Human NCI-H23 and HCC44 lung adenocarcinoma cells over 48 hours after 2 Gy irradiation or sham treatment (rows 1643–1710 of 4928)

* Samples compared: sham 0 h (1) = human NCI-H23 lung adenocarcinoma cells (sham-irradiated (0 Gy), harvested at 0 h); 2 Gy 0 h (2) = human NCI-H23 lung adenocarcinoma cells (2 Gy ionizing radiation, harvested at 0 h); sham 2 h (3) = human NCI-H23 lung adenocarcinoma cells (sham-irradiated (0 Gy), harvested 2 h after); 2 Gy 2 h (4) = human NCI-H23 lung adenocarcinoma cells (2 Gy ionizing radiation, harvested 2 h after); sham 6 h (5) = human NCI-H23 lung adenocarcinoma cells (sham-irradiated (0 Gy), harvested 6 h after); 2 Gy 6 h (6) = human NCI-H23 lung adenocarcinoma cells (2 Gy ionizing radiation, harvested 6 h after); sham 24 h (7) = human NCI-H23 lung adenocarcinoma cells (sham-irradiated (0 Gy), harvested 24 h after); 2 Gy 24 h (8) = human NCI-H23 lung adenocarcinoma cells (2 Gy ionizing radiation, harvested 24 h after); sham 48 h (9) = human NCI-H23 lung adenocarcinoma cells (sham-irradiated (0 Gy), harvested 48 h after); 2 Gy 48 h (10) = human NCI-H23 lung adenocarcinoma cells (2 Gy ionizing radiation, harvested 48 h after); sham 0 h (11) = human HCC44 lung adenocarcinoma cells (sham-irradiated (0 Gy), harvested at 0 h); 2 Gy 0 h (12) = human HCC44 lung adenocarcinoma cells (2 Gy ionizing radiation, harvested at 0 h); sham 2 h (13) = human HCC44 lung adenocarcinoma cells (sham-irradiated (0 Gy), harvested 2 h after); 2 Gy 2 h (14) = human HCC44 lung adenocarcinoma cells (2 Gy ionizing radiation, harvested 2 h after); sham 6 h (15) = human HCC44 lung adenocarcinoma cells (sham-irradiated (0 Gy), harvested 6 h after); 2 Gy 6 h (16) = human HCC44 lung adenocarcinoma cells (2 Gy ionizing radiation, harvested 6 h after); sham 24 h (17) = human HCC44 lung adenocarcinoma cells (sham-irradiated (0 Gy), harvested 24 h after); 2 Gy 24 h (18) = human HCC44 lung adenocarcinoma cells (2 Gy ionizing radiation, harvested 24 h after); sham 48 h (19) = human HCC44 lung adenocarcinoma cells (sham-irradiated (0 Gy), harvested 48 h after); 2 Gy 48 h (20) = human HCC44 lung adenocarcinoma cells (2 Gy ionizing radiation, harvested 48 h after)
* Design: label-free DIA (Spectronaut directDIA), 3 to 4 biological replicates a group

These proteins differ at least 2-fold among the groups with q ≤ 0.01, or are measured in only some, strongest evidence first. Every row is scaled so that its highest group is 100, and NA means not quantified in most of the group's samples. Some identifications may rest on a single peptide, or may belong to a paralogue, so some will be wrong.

| symbol | accession | protein name | sham 0 h (1) | 2 Gy 0 h (2) | sham 2 h (3) | 2 Gy 2 h (4) | sham 6 h (5) | 2 Gy 6 h (6) | sham 24 h (7) | 2 Gy 24 h (8) | sham 48 h (9) | 2 Gy 48 h (10) | sham 0 h (11) | 2 Gy 0 h (12) | sham 2 h (13) | 2 Gy 2 h (14) | sham 6 h (15) | 2 Gy 6 h (16) | sham 24 h (17) | 2 Gy 24 h (18) | sham 48 h (19) | 2 Gy 48 h (20) |
| --- | --- | --- | --- | --- | --- | --- | --- | --- | --- | --- | --- | --- | --- | --- | --- | --- | --- | --- | --- | --- | --- | --- |
| SPOCK1 | Q08629 | Testican-1 | 38 | 41 | 36 | 37 | 40 | 37 | 43 | 40 | 100 | 85 | NA | NA | 21 | 18 | NA | 17 | NA | NA | 13 | NA |
| RBM19 | Q9Y4C8 | Probable RNA-binding protein 19 | 100 | 47 | 49 | 44 | 52 | 51 | 66 | 52 | 63 | 53 | 27 | 43 | 22 | 22 | 31 | 25 | 16 | 23 | 21 | 24 |
| KIF20B | Q96Q89 | Kinesin-like protein KIF20B | 43 | 36 | 37 | 47 | 38 | 34 | 38 | 47 | 31 | 25 | 82 | 71 | 90 | 85 | 81 | 100 | 59 | 93 | 48 | 50 |
| SMIM1 | B2RUZ4 | Small integral membrane protein 1 | 49 | 64 | 61 | 36 | 42 | 49 | 75 | 55 | 77 | 100 | NA | NA | NA | 21 | NA | NA | NA | NA | 9 | NA |
| ICMT | O60725 | Protein-S-isoprenylcysteine O-methyltransferase | 37 | 41 | 30 | 35 | 35 | 30 | 28 | 26 | 27 | 26 | 94 | 81 | 92 | 78 | 75 | 100 | 74 | 87 | 66 | 80 |
| VCP | P55072 | Transitional endoplasmic reticulum ATPase | 70 | 72 | 96 | 88 | 81 | 97 | 93 | 98 | 95 | 100 | 40 | 44 | 43 | 44 | 42 | 41 | 44 | 36 | 41 | 37 |
| ELOVL6 | Q9H5J4 | Very long chain fatty acid elongase 6 | NA | NA | 20 | NA | 18 | 5 | NA | 6 | NA | 7 | 57 | 72 | 100 | 74 | 64 | 86 | 55 | 97 | 66 | 59 |
| DMTF1 | Q9Y222 | Cyclin-D-binding Myb-like transcription factor 1 | 59 | 64 | 82 | 59 | 59 | 82 | 73 | 76 | 100 | 85 | 31 | 16 | 29 | 38 | 18 | 25 | 33 | 25 | 32 | 34 |
| PFN1 | P07737 | Profilin-1 | 63 | 65 | 90 | 83 | 72 | 89 | 87 | 97 | 100 | 91 | 38 | 38 | 31 | 32 | 35 | 32 | 43 | 27 | 33 | 26 |
| CRYZL1 | O95825 | Quinone oxidoreductase-like protein 1 | 77 | 80 | 84 | 77 | 72 | 87 | 86 | 92 | 96 | 100 | 41 | 46 | 51 | 49 | 44 | 49 | 50 | 48 | 53 | 50 |
| ARID1B | Q8NFD5 | AT-rich interactive domain-containing protein 1B | 96 | 100 | 90 | 69 | 96 | 87 | 91 | 86 | 90 | 73 | 55 | 51 | 26 | 34 | 48 | 27 | 30 | 47 | 32 | 26 |
| NUDCD3 | Q8IVD9 | NudC domain-containing protein 3 | 68 | 66 | 89 | 69 | 68 | 90 | 86 | 93 | 98 | 100 | 26 | 24 | 25 | 28 | 32 | 25 | 43 | 31 | 37 | 29 |
| PGAP6 | Q9HCN3 | Post-GPI attachment to proteins factor 6 | NA | NA | NA | NA | NA | NA | 18 | NA | NA | NA | 75 | 85 | 82 | 58 | 74 | 81 | 81 | 95 | 91 | 100 |
| HELZ2 | Q9BYK8 | 3'-5' exoribonuclease HELZ2 | 28 | 30 | 31 | 38 | 32 | 32 | 29 | 38 | 38 | 31 | 85 | 82 | 100 | 75 | 73 | 88 | 52 | 70 | 40 | 51 |
| FARSB | Q9NSD9 | Phenylalanine--tRNA ligase beta subunit | 42 | 42 | 43 | 49 | 46 | 45 | 46 | 50 | 51 | 52 | 91 | 95 | 100 | 87 | 87 | 96 | 81 | 73 | 74 | 79 |
| XRCC3 | O43542 | DNA repair protein XRCC3 | 31 | 28 | 33 | 45 | 38 | 43 | 34 | 39 | 27 | 34 | 64 | 71 | 100 | 86 | 68 | 85 | 64 | 74 | 49 | 62 |
| NUFIP1 | Q9UHK0 | FMR1-interacting protein NUFIP1 | 38 | 32 | 39 | 44 | 42 | 34 | 37 | 36 | 23 | 21 | 85 | 86 | 100 | 79 | 82 | 84 | 79 | 72 | 71 | 66 |
| SYNGR1 | O43759 | Synaptogyrin-1 | 37 | 50 | 72 | 42 | 50 | 37 | 38 | 55 | 58 | 88 | 11 | NA | 100 | 10 | 1 | 16 | 11 | 21 | 26 | 24 |
| VWA5A | O00534 | von Willebrand factor A domain-containing protein 5A | 64 | 62 | 68 | 66 | 62 | 72 | 84 | 82 | 96 | 100 | 11 | 44 | 63 | 52 | 39 | NA | 25 | 73 | 48 | 19 |
| NOL10 | Q9BSC4 | Nucleolar protein 10 | 100 | 52 | 54 | 51 | 60 | 50 | 64 | 53 | 51 | 38 | 22 | 31 | 21 | 23 | 30 | 26 | 20 | 26 | 19 | 23 |
| METTL17 | Q9H7H0 | Ribosome assembly protein METTL17, mitochondrial | 56 | 56 | 43 | 56 | 56 | 44 | 38 | 38 | 34 | 27 | 89 | 78 | 78 | 75 | 73 | 75 | 67 | 83 | 82 | 100 |
| NEK7 | Q8TDX7 | Serine/threonine-protein kinase Nek7 | 33 | 35 | 43 | 46 | 39 | 37 | 37 | 46 | 45 | 47 | 80 | 80 | 100 | 80 | 75 | 84 | 79 | 69 | 65 | 78 |
| ALDH1A3 | P47895 | Retinaldehyde dehydrogenase 3 | 18 | 32 | 25 | 26 | 14 | 18 | 22 | 27 | 26 | 13 | 100 | 97 | 96 | 83 | 95 | 86 | 75 | 64 | 42 | 38 |
| ALKBH1 | Q13686 | Nucleic acid dioxygenase ALKBH1 | 51 | 56 | 46 | 56 | 51 | 47 | 44 | 46 | 34 | 40 | 87 | 86 | 87 | 78 | 83 | 100 | 85 | 82 | 78 | 69 |
| TRIM32 | Q13049 | E3 ubiquitin-protein ligase TRIM32 | 34 | 30 | 33 | 39 | 36 | 36 | 39 | 43 | 44 | 47 | 67 | 72 | 100 | 69 | 74 | 88 | 84 | 74 | 91 | 79 |
| USP15 | Q9Y4E8 | Ubiquitin carboxyl-terminal hydrolase 15 | 60 | 59 | 83 | 76 | 63 | 79 | 90 | 100 | 91 | 95 | 29 | 28 | 35 | 33 | 30 | 33 | 47 | 30 | 34 | 26 |
| DPP9 | Q86TI2 | Dipeptidyl peptidase 9 | 56 | 54 | 84 | 77 | 65 | 84 | 82 | 90 | 100 | 94 | 24 | 23 | 41 | 33 | 31 | 32 | 41 | 25 | 32 | 27 |
| ITPR1 | Q14643 | Inositol 1,4,5-trisphosphate-gated calcium channel ITPR1 | 38 | 34 | 26 | 35 | 34 | 27 | 33 | 36 | 45 | 39 | 48 | 46 | 41 | 42 | 41 | 42 | 54 | 64 | 77 | 100 |
| UBE4B | O95155 | Ubiquitin conjugation factor E4 B | 64 | 63 | 84 | 86 | 66 | 84 | 93 | 100 | 95 | 90 | 28 | 23 | 37 | 37 | 31 | 31 | 49 | 34 | 35 | 31 |
| RABL6 | Q3YEC7 | Rab-like protein 6 | 40 | 28 | 59 | 42 | 32 | 66 | 65 | 69 | 85 | 100 | NA | NA | 21 | 24 | NA | 10 | 43 | 15 | 32 | 26 |
| EXT2 | Q93063 | Exostosin-2 | 44 | 41 | 33 | 42 | 40 | 37 | 38 | 40 | 39 | 38 | 100 | 99 | 89 | 88 | 88 | 91 | 72 | 80 | 68 | 68 |
| SLC25A33 | Q9BSK2 | Solute carrier family 25 member 33 | 100 | 93 | 65 | 75 | 93 | 77 | 73 | 78 | 72 | 66 | 53 | 47 | 45 | 49 | 42 | 51 | 31 | 38 | 30 | 33 |
| CARHSP1 | Q9Y2V2 | Calcium-regulated heat-stable protein 1 | 70 | 73 | 100 | 77 | 73 | 98 | 94 | 78 | 96 | 89 | 25 | 35 | 26 | 29 | 38 | 28 | 34 | 20 | 32 | 23 |
| FAM53C | Q9NYF3 | Protein FAM53C | 41 | 48 | 37 | 52 | 28 | 51 | 24 | 22 | 9 | 14 | 100 | 78 | 91 | 67 | 71 | 76 | 43 | 50 | 28 | 32 |
| UTRN | P46939 | Utrophin | 38 | 41 | 34 | 39 | 45 | 39 | 35 | 39 | 49 | 37 | 65 | 66 | 62 | 64 | 62 | 66 | 71 | 76 | 84 | 100 |
| SDCBP | O00560 | Syntenin-1 | 41 | 42 | 41 | 42 | 39 | 42 | 40 | 40 | 32 | 37 | 63 | 76 | 71 | 61 | 98 | 100 | 71 | 78 | 56 | 64 |
| ATG4B | Q9Y4P1 | Cysteine protease ATG4B | 67 | 69 | 100 | 76 | 79 | 93 | 94 | 100 | 93 | 90 | 43 | 33 | 33 | 30 | 31 | 31 | 35 | 31 | 25 | 31 |
| F9 | P00740 | Coagulation factor IX | NA | 12 | NA | 22 | 13 | 18 | 18 | 9 | NA | NA | 41 | 100 | 49 | 40 | 48 | 46 | NA | 31 | 31 | 7 |
| TLE3 | H0YL70 | TLE family member 3, transcriptional corepressor | 22 | 20 | 36 | 30 | 25 | 31 | 28 | 32 | 30 | 37 | 43 | 42 | 100 | 56 | 64 | 63 | 75 | 57 | 62 | 47 |
| SMAP1 | Q8IYB5 | Stromal membrane-associated protein 1 | 100 | 92 | 82 | 88 | 93 | 83 | 86 | 83 | 73 | 81 | 45 | 44 | 37 | 42 | 43 | 38 | 39 | 38 | 39 | 32 |
| RAD18 | Q9NS91 | E3 ubiquitin-protein ligase RAD18 | 100 | 75 | 75 | 66 | 68 | 64 | 61 | 50 | 28 | 36 | 74 | 76 | 73 | 70 | 85 | 70 | 56 | 65 | 49 | 39 |
| NRCAM | Q92823 | Neuronal cell adhesion molecule | NA | 19 | 26 | 40 | 29 | 26 | 7 | 22 | 21 | NA | 97 | 100 | 66 | 60 | 69 | 82 | 62 | 80 | 92 | 71 |
| CFL2 | Q9Y281 | Cofilin-2 | 30 | 30 | 37 | 38 | 31 | 41 | 39 | 42 | 41 | 58 | 91 | 70 | 72 | 56 | 89 | 76 | 100 | 85 | 99 | 81 |
| SEZ6L2 | Q6UXD5 | Seizure 6-like protein 2 | 69 | 87 | 62 | 50 | 64 | 64 | 73 | 69 | 92 | 100 | 32 | 27 | 23 | 26 | 30 | 31 | 37 | 42 | 59 | 48 |
| DLGAP5 | Q15398 | Disks large-associated protein 5 | 81 | 83 | 74 | 64 | 80 | 84 | 81 | 100 | 54 | 68 | 45 | 45 | 41 | 43 | 40 | 47 | 43 | 43 | 35 | 34 |
| TULP3 | O75386 | Tubby-related protein 3 | 65 | 68 | 34 | 62 | 67 | 56 | 63 | 67 | 100 | 56 | 33 | 44 | 24 | 27 | 24 | 20 | 22 | 27 | 32 | 25 |
| PYCARD | Q9ULZ3 | Apoptosis-associated speck-like protein containing a CARD | 74 | 81 | 91 | 72 | 58 | 100 | 95 | 88 | 89 | 100 | 25 | 21 | 27 | 28 | 33 | 29 | 42 | 29 | 68 | 42 |
| FDFT1 | P37268 | Squalene synthase | 35 | 36 | 31 | 31 | 33 | 33 | 35 | 39 | 34 | 40 | 79 | 66 | 68 | 64 | 64 | 66 | 71 | 74 | 93 | 100 |
| DIPK1A | Q5T7M9 | Divergent protein kinase domain 1A | 27 | 21 | 15 | 22 | 21 | 21 | 15 | 26 | 14 | 41 | 75 | 69 | 78 | 99 | 84 | 100 | 79 | 98 | 67 | 92 |
| TMEM18 | Q96B42 | Transmembrane protein 18 | 97 | 100 | 87 | 94 | 97 | 87 | 70 | 70 | 48 | 50 | 43 | 46 | 43 | 51 | 38 | 42 | 34 | 39 | 33 | 40 |
| KPNA6 | O60684 | Importin subunit alpha-7 | 67 | 66 | 76 | 84 | 68 | 88 | 89 | 100 | 98 | 91 | 38 | 32 | 42 | 42 | 42 | 36 | 44 | 40 | 41 | 45 |
| CASP7 | P55210 | Caspase-7 | 25 | 24 | 25 | 41 | 23 | 36 | 33 | 36 | 29 | 32 | 64 | 74 | 84 | 57 | 65 | 67 | 100 | 49 | 72 | 51 |
| PRXL2C | Q7RTV5 | Peroxiredoxin-like 2C | 86 | 78 | 67 | 77 | 94 | 75 | 59 | 53 | 23 | 29 | 85 | 78 | 72 | 82 | 70 | 91 | 99 | 100 | 86 | 89 |
| TERF2 | Q15554 | Telomeric repeat-binding factor 2 | 62 | 40 | 36 | 40 | 34 | 38 | 42 | 42 | 29 | 33 | 100 | 85 | 78 | 74 | 88 | 86 | 82 | 99 | 75 | 77 |
| DGCR8 | Q8WYQ5 | Microprocessor complex subunit DGCR8 | 43 | 37 | 53 | 45 | 50 | 44 | 43 | 42 | 32 | 42 | 92 | 85 | 79 | 78 | 100 | 90 | 78 | 86 | 76 | 96 |
| CENPH | Q9H3R5 | Centromere protein H | 95 | 74 | 100 | 66 | 59 | 79 | 92 | 85 | 88 | 87 | 24 | 25 | 27 | 34 | 26 | 21 | 31 | 39 | 29 | 28 |
| RESF1 | Q9HCM1 | Retroelement silencing factor 1 | 94 | 84 | 86 | 77 | 87 | 75 | 83 | 100 | 94 | 100 | 17 | NA | 24 | 24 | 24 | 21 | 18 | 19 | 23 | 19 |
| GPATCH4 | Q5T3I0 | G patch domain-containing protein 4 | 82 | 67 | 100 | 77 | 78 | 78 | 76 | 69 | 58 | 55 | 38 | 43 | 40 | 38 | 44 | 42 | 40 | 43 | 42 | 42 |
| PDLIM2 | Q96JY6 | PDZ and LIM domain protein 2 | 87 | 93 | 66 | 91 | 100 | 57 | 57 | 51 | 40 | 51 | 18 | NA | 19 | 27 | 25 | 17 | 33 | 23 | 28 | 20 |
| SLFN11 | Q7Z7L1 | Schlafen family member 11 | 16 | 16 | 15 | 23 | 17 | 19 | 17 | 17 | 20 | 23 | 89 | 49 | 100 | 73 | 58 | 81 | 57 | 62 | 36 | 76 |
| CKMT2 | P17540 | Creatine kinase S-type, mitochondrial | 100 | 2 | 13 | <1 | NA | 8 | NA | NA | NA | NA | NA | NA | NA | NA | NA | NA | NA | NA | NA | NA |
| APOD | P05090 | Apolipoprotein D | NA | NA | NA | NA | NA | NA | NA | NA | NA | NA | NA | NA | NA | NA | 100 | NA | 3 | 29 | NA | NA |
| USP9X | Q93008 | Ubiquitin carboxyl-terminal hydrolase 9X | 54 | 51 | 64 | 64 | 54 | 69 | 74 | 87 | 100 | 92 | 32 | 31 | 33 | 31 | 28 | 32 | 50 | 35 | 37 | 33 |
| FAHD1 | Q6P587 | Oxaloacetate tautomerase FAHD1, mitochondrial | 41 | 41 | 38 | 38 | 39 | 37 | 33 | 34 | 36 | 31 | 83 | 81 | 62 | 69 | 71 | 69 | 68 | 76 | 93 | 100 |
| SLC25A24 | Q6NUK1 | Mitochondrial adenyl nucleotide antiporter SLC25A24 | 56 | 57 | 46 | 50 | 50 | 47 | 39 | 42 | 35 | 40 | 97 | 100 | 81 | 88 | 88 | 87 | 76 | 81 | 85 | 92 |
| BEND3 | Q5T5X7 | BEN domain-containing protein 3 | 25 | 25 | 24 | 27 | 16 | 26 | 22 | 25 | 35 | 27 | 96 | 86 | 49 | 45 | 100 | 70 | 55 | 80 | 53 | 62 |
| TSEN54 | A0A7P0Z413 | tRNA splicing endonuclease subunit 54 | 45 | 50 | 64 | 64 | 59 | 68 | 72 | 85 | 100 | 91 | 20 | 19 | 32 | 27 | 34 | 25 | 41 | 24 | 31 | 29 |
| GLUD1 | P00367 | Glutamate dehydrogenase 1, mitochondrial | 52 | 50 | 40 | 44 | 46 | 44 | 36 | 39 | 41 | 38 | 100 | 98 | 82 | 86 | 80 | 86 | 77 | 87 | 89 | 94 |